Glucosylceramides and glucosylsphingosine in human HEK293 cells with GBA1 knockout or E326K and L444P variants

HEK293 cells that were wild type, lacked GBA1, or carried the Parkinson's-risk variant E326K or the Gaucher disease mutation L444P were analysed with a HILIC LC-MS/MS method that separates glucosyl- from galactosylceramides. Glucocerebrosidase, encoded by GBA1, breaks down glucosylceramide and glucosylsphingosine in the lysosome, so loss of its activity is expected to raise both.

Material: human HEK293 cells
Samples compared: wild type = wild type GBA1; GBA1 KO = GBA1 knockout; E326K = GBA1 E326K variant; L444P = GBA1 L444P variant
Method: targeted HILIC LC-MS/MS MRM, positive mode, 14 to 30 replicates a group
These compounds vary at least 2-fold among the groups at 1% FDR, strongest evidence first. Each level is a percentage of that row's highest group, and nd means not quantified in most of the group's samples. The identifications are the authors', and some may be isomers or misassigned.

Glucosylsphingosine | wild type = 3, GBA1 KO = 100, E326K = 17, L444P = 21
GlcCer 18:2;O2/20:0 | wild type = 32, GBA1 KO = 100, E326K = 16, L444P = 24
GlcCer 18:2;O2/22:0 | wild type = 30, GBA1 KO = 100, E326K = 15, L444P = 24
GlcCer 18:2;O2/18:0 | wild type = 34, GBA1 KO = 100, E326K = 26, L444P = 18
GlcCer 18:1;O2/20:0 | wild type = 43, GBA1 KO = 100, E326K = 32, L444P = 55
GlcCer 18:1;O2/22:1 | wild type = 30, GBA1 KO = 83, E326K = 30, L444P = 100
GlcCer 18:1;O2/22:0 | wild type = 58, GBA1 KO = 100, E326K = 44, L444P = 74
GalCer 18:2;O2/22:0 | wild type = 89, GBA1 KO = 92, E326K = 49, L444P = 100
GlcCer 18:1;O2/18:0 | wild type = 60, GBA1 KO = 100, E326K = 52, L444P = 45
GalCer 18:2;O2/20:0 | wild type = 96, GBA1 KO = 100, E326K = 50, L444P = 92
HexCer 18:1;O2/16:0 | wild type = 55, GBA1 KO = 100, E326K = 41, L444P = 56
GlcCer 18:1;O2/24:1 | wild type = 47, GBA1 KO = 100, E326K = 50, L444P = 73
GalCer 18:1;O2/22:1 | wild type = 31, GBA1 KO = 48, E326K = 38, L444P = 100

Glucosylsphingosine and most glucosylceramides peaked in knockout cells; glucosylsphingosine was several-fold above wild type in both the E326K and L444P lines. Some galactosylceramides also varied, most strongly in L444P cells, even though galactosylceramide is not a substrate of this enzyme. The replicates are repeat cultures of a single HEK293-derived line per genotype, not independent individuals.